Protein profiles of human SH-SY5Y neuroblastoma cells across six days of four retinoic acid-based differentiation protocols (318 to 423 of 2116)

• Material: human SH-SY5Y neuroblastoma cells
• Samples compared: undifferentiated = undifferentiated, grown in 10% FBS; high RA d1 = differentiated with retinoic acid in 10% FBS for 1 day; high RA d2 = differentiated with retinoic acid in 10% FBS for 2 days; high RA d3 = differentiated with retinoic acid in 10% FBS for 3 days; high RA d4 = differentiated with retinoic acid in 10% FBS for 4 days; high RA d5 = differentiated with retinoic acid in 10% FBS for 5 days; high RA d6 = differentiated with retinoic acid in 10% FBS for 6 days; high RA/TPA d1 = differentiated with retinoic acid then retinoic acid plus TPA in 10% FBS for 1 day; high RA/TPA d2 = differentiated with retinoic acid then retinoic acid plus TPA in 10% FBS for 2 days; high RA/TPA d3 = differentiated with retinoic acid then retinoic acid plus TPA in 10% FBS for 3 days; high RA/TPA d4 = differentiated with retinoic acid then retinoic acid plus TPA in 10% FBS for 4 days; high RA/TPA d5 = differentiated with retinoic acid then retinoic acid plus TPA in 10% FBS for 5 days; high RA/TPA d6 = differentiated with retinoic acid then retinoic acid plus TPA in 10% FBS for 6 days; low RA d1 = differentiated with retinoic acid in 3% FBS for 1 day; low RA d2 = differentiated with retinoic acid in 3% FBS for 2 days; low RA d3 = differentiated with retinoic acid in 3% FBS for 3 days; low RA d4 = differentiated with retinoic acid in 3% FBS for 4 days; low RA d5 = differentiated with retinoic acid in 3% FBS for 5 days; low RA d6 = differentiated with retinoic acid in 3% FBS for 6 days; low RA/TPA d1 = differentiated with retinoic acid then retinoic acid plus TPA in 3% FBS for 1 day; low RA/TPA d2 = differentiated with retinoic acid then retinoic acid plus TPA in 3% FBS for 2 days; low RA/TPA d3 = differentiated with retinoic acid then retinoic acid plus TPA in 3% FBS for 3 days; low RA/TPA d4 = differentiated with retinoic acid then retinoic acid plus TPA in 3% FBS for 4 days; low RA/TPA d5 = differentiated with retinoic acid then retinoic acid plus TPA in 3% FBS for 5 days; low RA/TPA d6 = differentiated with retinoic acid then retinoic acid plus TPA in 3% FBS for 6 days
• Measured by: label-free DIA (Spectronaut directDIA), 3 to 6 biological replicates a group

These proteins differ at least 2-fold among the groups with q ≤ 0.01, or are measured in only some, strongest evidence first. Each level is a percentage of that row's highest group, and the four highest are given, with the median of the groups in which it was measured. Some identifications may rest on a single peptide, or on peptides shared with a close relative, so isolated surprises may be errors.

| gene | description | levels |
| --- | --- | --- |
| EIF3I | Eukaryotic translation initiation factor 3 subunit I | undifferentiated (100), high RA/TPA d1 (95), low RA/TPA d1 (82), high RA d1 (76), median of 25 (65) |
| MGAT5 | Alpha-1,6-mannosylglycoprotein 6-beta-N-acetylglucosaminyltransferase A | low RA d6 (100), high RA d6 (79), high RA d5 (64), low RA d5 (61), median of 25 (32) |
| PTGFRN | Prostaglandin F2 receptor negative regulator | high RA d6 (100), low RA d6 (72), high RA d5 (57), high RA d3 (56), median of 25 (37) |
| HSD17B8 | (3R)-3-hydroxyacyl-CoA dehydrogenase | high RA d6 (100), high RA/TPA d6 (94), low RA/TPA d6 (83), low RA d6 (82), median of 25 (58) |
| EPB41 | Protein 4.1 | high RA d1 (100), high RA d6 (89), low RA d1 (88), low RA d5 (86), median of 25 (75) |
| PRMT8 | Protein arginine N-methyltransferase 8 | undifferentiated (100), high RA/TPA d1 (93), high RA d1 (88), low RA d1 (85), median of 25 (63) |
| HSPBP1 | Hsp70-binding protein 1 | undifferentiated (100), high RA/TPA d1 (97), low RA/TPA d1 (89), high RA d1 (82), median of 25 (64) |
| SLC4A7 | Anion exchange protein | high RA/TPA d6 (100), low RA/TPA d6 (96), high RA d3 (83), high RA/TPA d3 (81), median of 25 (54) |
| HMGB1 | High mobility group protein B1 | undifferentiated (100), high RA d3 (84), low RA d1 (77), low RA/TPA d2 (76), median of 25 (63) |
| GART | Trifunctional purine biosynthetic protein adenosine-3 | undifferentiated (100), high RA/TPA d1 (84), low RA/TPA d1 (82), low RA d1 (78), median of 25 (68) |
| PALS2 | Protein PALS2 | undifferentiated (100), high RA d1 (99), low RA d1 (86), high RA/TPA d1 (72), median of 25 (54) |
| ISL1 | Insulin gene enhancer protein ISL-1 | low RA/TPA d4 (100), low RA/TPA d5 (83), high RA/TPA d6 (83), high RA/TPA d5 (80), median of 25 (55) |
| LTV1 | Protein LTV1 homolog | undifferentiated (100), high RA d1 (85), low RA d1 (66), high RA/TPA d1 (63), median of 25 (48) |
| EGFL7 | Epidermal growth factor-like protein 7 | high RA/TPA d6 (100), high RA d6 (71), low RA d2 (70), low RA d6 (62), median of 22 (28) |
| GDF15 | Growth/differentiation factor 15 | high RA/TPA d6 (100), high RA/TPA d5 (51), high RA d6 (47), low RA/TPA d6 (42), median of 25 (30) |
| CD63 | CD63 antigen | high RA/TPA d5 (100), high RA/TPA d6 (88), high RA/TPA d4 (71), low RA/TPA d4 (69), median of 25 (40) |
| YARS1 | Tyrosine--tRNA ligase, cytoplasmic | low RA/TPA d1 (100), undifferentiated (99), high RA/TPA d1 (92), low RA d1 (89), median of 25 (78) |
| FERMT2 | Fermitin family homolog 2 | high RA/TPA d5 (100), high RA/TPA d6 (97), high RA/TPA d4 (82), low RA/TPA d5 (63), median of 25 (50) |
| STRA6 | Receptor for retinol uptake STRA6 | low RA/TPA d4 (100), high RA/TPA d5 (91), low RA/TPA d5 (88), low RA d2 (88), median of 25 (72) |
| FANCD2 | Fanconi anemia group D2 protein | undifferentiated (100), high RA d1 (100), low RA d6 (87), high RA d6 (83), median of 25 (57) |
| SYP | Synaptophysin | low RA/TPA d4 (100), low RA d6 (91), low RA/TPA d6 (86), high RA/TPA d5 (86), median of 25 (57) |
| PCYT2 | Ethanolamine-phosphate cytidylyltransferase | low RA/TPA d3 (100), low RA/TPA d6 (97), low RA/TPA d5 (92), low RA d4 (92), median of 25 (59) |
| CTNNA2 | Catenin alpha-2 | low RA d6 (100), low RA d5 (91), high RA d6 (77), high RA/TPA d5 (76), median of 25 (55) |
| SCCPDH | Saccharopine dehydrogenase-like oxidoreductase | high RA d6 (100), low RA d6 (82), high RA d5 (77), high RA/TPA d6 (72), median of 25 (51) |
| WARS1 | Tryptophan--tRNA ligase, cytoplasmic | low RA/TPA d4 (100), low RA/TPA d1 (97), low RA/TPA d2 (95), low RA/TPA d3 (95), median of 25 (71) |
| SRPRA | Signal recognition particle receptor subunit alpha | high RA/TPA d6 (100), high RA/TPA d5 (89), high RA d6 (71), low RA/TPA d5 (65), median of 25 (45) |
| IQGAP3 | Ras GTPase-activating-like protein IQGAP3 | low RA d6 (100), high RA/TPA d5 (95), low RA d5 (84), high RA d1 (81), median of 25 (59) |
| FLNC | Filamin-C | high RA/TPA d4 (100), high RA d5 (89), high RA d4 (85), high RA d6 (74), median of 25 (53) |
| HSPH1 | Heat shock protein 105 kDa | high RA/TPA d4 (100), high RA d4 (89), low RA/TPA d4 (86), low RA d4 (80), median of 25 (59) |
| TRAPPC5 | Trafficking protein particle complex subunit 5 | high RA d3 (100), low RA d6 (94), high RA d6 (92), low RA/TPA d6 (92), median of 25 (81) |
| HSD17B7 | 3-keto-steroid reductase/17-beta-hydroxysteroid dehydrogenase 7 | low RA d3 (100), low RA/TPA d6 (88), low RA d2 (88), low RA/TPA d3 (85), median of 25 (63) |
| ACAD11 | Acyl-CoA dehydrogenase family member 11 | low RA/TPA d4 (100), high RA/TPA d5 (96), low RA/TPA d5 (88), high RA/TPA d6 (88), median of 25 (67) |
| NRDC | Nardilysin | undifferentiated (100), low RA/TPA d2 (94), high RA/TPA d1 (91), low RA/TPA d1 (86), median of 25 (70) |
| MCM2 | DNA replication licensing factor MCM2 | undifferentiated (100), high RA d1 (100), high RA/TPA d1 (89), low RA d5 (81), median of 25 (71) |
| SMIM7 | Small integral membrane protein 7 | high RA d6 (100), high RA d5 (96), low RA d6 (91), high RA/TPA d4 (70), median of 25 (39) |
| ENO2 | Gamma-enolase | low RA d5 (100), low RA/TPA d6 (89), low RA d4 (85), high RA/TPA d3 (83), median of 25 (66) |
| CDC42EP4 | Cdc42 effector protein 4 | high RA/TPA d3 (100), undifferentiated (77), high RA/TPA d2 (76), high RA d2 (74), median of 25 (56) |
| B4GALT4 | Beta-1,4-galactosyltransferase 4 | high RA d6 (100), high RA d5 (76), high RA d2 (73), low RA d6 (66), median of 25 (39) |
| CTNNA1 | Catenin alpha-1 | high RA/TPA d6 (100), high RA/TPA d5 (90), low RA/TPA d5 (78), high RA d6 (74), median of 25 (54) |
| CAPN5 | Calpain-5 | high RA d6 (100), high RA/TPA d6 (91), high RA d3 (84), high RA d5 (71), median of 25 (54) |
| S100A10 | Protein S100-A10 | high RA/TPA d1 (100), low RA/TPA d1 (92), high RA/TPA d2 (71), high RA d6 (66), median of 25 (37) |
| ECEL1 | Endothelin-converting enzyme-like 1 | low RA d3 (100), high RA d6 (99), low RA/TPA d3 (94), high RA/TPA d6 (89), median of 25 (64) |
| PROX1 | Prospero homeobox protein 1 | undifferentiated (100), low RA d1 (67), high RA d5 (65), high RA d6 (63), median of 25 (49) |
| CTHRC1 | Collagen triple helix repeat-containing protein 1 | high RA/TPA d1 (100), high RA d1 (91), undifferentiated (90), low RA/TPA d1 (87), median of 25 (51) |
| PDLIM4 | PDZ and LIM domain protein 4 | low RA/TPA d4 (100), high RA/TPA d4 (85), undifferentiated (69), high RA/TPA d1 (68), median of 25 (52) |
| APOE | Apolipoprotein E | high RA d6 (100), high RA d5 (86), high RA/TPA d6 (66), high RA/TPA d1 (64), median of 25 (41) |
| FASN | Fatty acid synthase | low RA/TPA d2 (100), low RA d2 (94), low RA/TPA d3 (93), low RA/TPA d5 (93), median of 25 (81) |
| ARSK | Arylsulfatase K | low RA d6 (100), high RA d6 (89), high RA/TPA d6 (87), high RA/TPA d5 (74), median of 25 (55) |
| NDC1 | Nucleoporin NDC1 | high RA/TPA d1 (100), high RA/TPA d3 (85), low RA/TPA d1 (71), high RA d1 (64), median of 25 (18) |
| CRACD | Capping protein-inhibiting regulator of actin dynamics | undifferentiated (100), high RA d3 (95), high RA d2 (91), high RA/TPA d3 (90), median of 25 (75) |
| ABCB1 | ATP-dependent translocase ABCB1 | low RA d5 (100), high RA/TPA d2 (93), low RA d6 (93), high RA d6 (91), median of 25 (71) |
| JUP | Junction plakoglobin | high RA/TPA d6 (100), high RA/TPA d5 (99), low RA/TPA d5 (85), low RA/TPA d6 (81), median of 25 (44) |
| ELMO1 | Engulfment and cell motility protein 1 | undifferentiated (100), high RA/TPA d6 (97), low RA/TPA d6 (92), low RA/TPA d1 (74), median of 25 (67) |
| SLC2A1 | Solute carrier family 2, facilitated glucose transporter member 1 | high RA d1 (100), high RA d2 (87), high RA d3 (83), high RA/TPA d2 (83), median of 25 (49) |
| MYO1B | Unconventional myosin-Ib | high RA/TPA d2 (100), low RA d2 (95), low RA d1 (95), low RA d3 (94), median of 25 (78) |
| ANPEP | Aminopeptidase N | high RA/TPA d6 (100), high RA d6 (80), low RA/TPA d6 (72), high RA d5 (67), median of 25 (39) |
| ISLR2 | Immunoglobulin superfamily containing leucine-rich repeat protein 2 | high RA d1 (100), low RA/TPA d4 (100), high RA/TPA d5 (93), high RA/TPA d4 (93), median of 25 (70) |
| CMAS | N-acylneuraminate cytidylyltransferase | high RA/TPA d6 (100), high RA d5 (94), high RA/TPA d5 (87), low RA d6 (84), median of 25 (53) |
| NUCB2 | Nucleobindin-2 | high RA/TPA d6 (100), high RA/TPA d5 (93), low RA/TPA d5 (88), low RA/TPA d6 (84), median of 25 (53) |
| SLC25A10 | Mitochondrial dicarboxylate carrier | high RA d6 (100), low RA/TPA d5 (93), low RA/TPA d6 (91), high RA/TPA d6 (90), median of 25 (73) |
| PLTP | Phospholipid transfer protein | high RA/TPA d6 (100), high RA/TPA d5 (72), high RA d5 (69), low RA d6 (66), median of 16 (31) |
| SNAP25 | Synaptosomal-associated protein 25 | high RA d6 (100), high RA d5 (79), low RA d5 (78), low RA d4 (75), median of 25 (49) |
| VANGL2 | Vang-like protein 2 | low RA d6 (100), low RA d5 (95), low RA d3 (94), high RA d6 (79), median of 25 (59) |
| PAM | Peptidyl-glycine alpha-amidating monooxygenase | low RA d6 (100), high RA d6 (94), high RA/TPA d4 (87), low RA/TPA d4 (87), median of 25 (62) |
| GUSB | Beta-glucuronidase | high RA/TPA d6 (100), high RA/TPA d5 (76), high RA d6 (69), low RA/TPA d6 (65), median of 25 (49) |
| HK1 | Hexokinase-1 | high RA d6 (100), high RA/TPA d6 (87), high RA d5 (86), high RA/TPA d5 (82), median of 25 (62) |
| PCM1 | Pericentriolar material 1 protein | high RA d1 (100), high RA/TPA d4 (90), undifferentiated (89), low RA d1 (84), median of 25 (68) |
| CLNS1A | Methylosome subunit pICln | high RA/TPA d1 (100), undifferentiated (93), low RA/TPA d1 (85), low RA d3 (71), median of 25 (55) |
| NECTIN1 | Nectin-1 | high RA d1 (100), low RA/TPA d1 (90), high RA/TPA d1 (85), low RA d1 (73), median of 25 (59) |
| LRRC58 | Leucine-rich repeat-containing protein 58 | high RA/TPA d1 (100), undifferentiated (90), low RA/TPA d1 (89), high RA d1 (82), median of 25 (59) |
| CHEK1 | Serine/threonine-protein kinase Chk1 | high RA d1 (100), high RA d5 (64), low RA d6 (62), undifferentiated (62), median of 25 (39) |
| DKK3 | Dickkopf-related protein 3 | low RA d6 (100), low RA d5 (80), high RA d6 (78), high RA/TPA d6 (59), median of 25 (42) |
| AGPAT5 | 1-acyl-sn-glycerol-3-phosphate acyltransferase epsilon | high RA d3 (100), high RA d6 (89), low RA d6 (81), low RA d5 (74), median of 25 (44) |
| SRR | Serine racemase | low RA/TPA d3 (100), low RA d4 (97), low RA d6 (90), low RA d5 (89), median of 25 (68) |
| AATF | Protein AATF | undifferentiated (100), low RA d1 (84), low RA/TPA d1 (83), high RA/TPA d1 (81), median of 25 (52) |
| AMT | Aminomethyltransferase, mitochondrial | low RA d6 (100), high RA d6 (94), high RA/TPA d6 (89), low RA d5 (70), median of 25 (50) |
| GNAZ | Guanine nucleotide-binding protein G(z) subunit alpha | low RA d6 (100), high RA d6 (96), low RA d5 (96), high RA d3 (90), median of 25 (50) |
| UBE2H | Ubiquitin-conjugating enzyme E2 H | low RA/TPA d4 (100), high RA/TPA d4 (99), low RA/TPA d5 (76), low RA/TPA d2 (71), median of 25 (52) |
| ANXA5 | Annexin A5 | high RA/TPA d4 (100), low RA d4 (91), low RA/TPA d4 (91), low RA/TPA d6 (87), median of 25 (71) |
| NPC2 | NPC intracellular cholesterol transporter 2 | high RA/TPA d6 (100), high RA/TPA d5 (92), high RA d6 (87), low RA/TPA d6 (85), median of 25 (53) |
| KPTN | KICSTOR complex protein kaptin | low RA d1 (100), undifferentiated (89), low RA/TPA d1 (81), low RA d2 (79), median of 25 (54) |
| PLS3 | Plastin-3 | high RA/TPA d3 (100), high RA d2 (97), high RA/TPA d2 (95), high RA d4 (85), median of 25 (72) |
| RACGAP1 | Rac GTPase-activating protein 1 | high RA d1 (100), low RA d6 (94), low RA d5 (92), high RA d6 (91), median of 25 (62) |
| GFRA1 | GDNF family receptor alpha-1 | low RA d6 (100), low RA/TPA d3 (91), low RA d2 (90), low RA d3 (79), median of 13 (41) |
| SRM | Spermidine synthase | undifferentiated (100), low RA/TPA d1 (87), high RA/TPA d1 (84), high RA d1 (78), median of 25 (64) |
| ZYX | Zyxin | low RA/TPA d4 (100), high RA/TPA d4 (99), high RA/TPA d5 (85), low RA/TPA d5 (77), median of 25 (56) |
| MRTO4 | mRNA turnover protein 4 homolog | undifferentiated (100), low RA d1 (91), high RA d1 (88), high RA/TPA d1 (85), median of 25 (67) |
| H2AC20/H2AC18 | Histone H2A type 2-C | high RA/TPA d1 (100), low RA/TPA d1 (100), undifferentiated (69), high RA/TPA d2 (66), median of 25 (38) |
| ERP44 | Endoplasmic reticulum resident protein 44 | high RA/TPA d6 (100), high RA/TPA d5 (88), low RA/TPA d6 (80), low RA/TPA d5 (75), median of 25 (57) |
| ANK2 | Ankyrin-2 | low RA d6 (100), low RA/TPA d6 (92), low RA/TPA d5 (92), low RA d3 (74), median of 25 (55) |
| MAB21L1 | Putative nucleotidyltransferase MAB21L1 | high RA d5 (100), low RA d6 (92), high RA d6 (92), high RA d2 (87), median of 25 (64) |
| NRP1 | Neuropilin-1 | high RA d6 (100), high RA d5 (81), high RA d3 (68), high RA d1 (62), median of 24 (37) |
| CBFB | Core-binding factor subunit beta | high RA/TPA d4 (100), low RA/TPA d4 (89), high RA/TPA d1 (77), high RA/TPA d5 (75), median of 25 (58) |
| DIAPH1 | Protein diaphanous homolog 1 | high RA/TPA d6 (100), high RA/TPA d5 (91), low RA/TPA d6 (91), low RA/TPA d5 (84), median of 25 (52) |
| GTF2F1 | General transcription factor IIF subunit 1 | undifferentiated (100), high RA d1 (84), low RA d1 (82), low RA/TPA d4 (76), median of 25 (63) |
| RAB27B | Ras-related protein Rab-27B | low RA d5 (100), low RA d6 (85), low RA d4 (63), high RA/TPA d2 (53), median of 22 (29) |
| APBB1 | Amyloid beta precursor protein binding family B member 1 | low RA/TPA d4 (100), low RA/TPA d6 (80), high RA/TPA d6 (69), high RA/TPA d5 (66), median of 25 (47) |
| CHMP1B | Charged multivesicular body protein 1b | low RA d6 (100), low RA/TPA d6 (98), low RA/TPA d5 (95), high RA/TPA d5 (88), median of 25 (68) |
| SEPTIN10 | Septin-10 | high RA/TPA d2 (100), high RA d2 (92), high RA/TPA d4 (92), high RA/TPA d1 (87), median of 25 (66) |
| CALD1 | Caldesmon | undifferentiated (100), high RA/TPA d1 (91), high RA/TPA d3 (89), high RA/TPA d2 (79), median of 25 (60) |
| GPATCH4 | G patch domain-containing protein 4 | high RA d1 (100), undifferentiated (93), low RA d1 (91), high RA/TPA d1 (87), median of 25 (46) |
| CKAP2 | Cytoskeleton-associated protein 2 | high RA d1 (100), low RA d6 (86), high RA d5 (82), high RA d6 (78), median of 25 (40) |
| ALK | ALK tyrosine kinase receptor | high RA d6 (100), low RA d6 (96), low RA d5 (84), low RA d4 (66), median of 25 (46) |
| SEC24D | Protein transport protein Sec24D | high RA/TPA d4 (100), high RA/TPA d5 (98), low RA/TPA d5 (92), low RA/TPA d6 (90), median of 25 (59) |
| MYDGF | Myeloid-derived growth factor | high RA/TPA d6 (100), high RA/TPA d5 (92), low RA/TPA d5 (88), low RA/TPA d6 (88), median of 25 (57) |
| MCM7 | DNA replication licensing factor MCM7 | undifferentiated (100), high RA/TPA d1 (93), high RA d1 (88), low RA d4 (83), median of 25 (68) |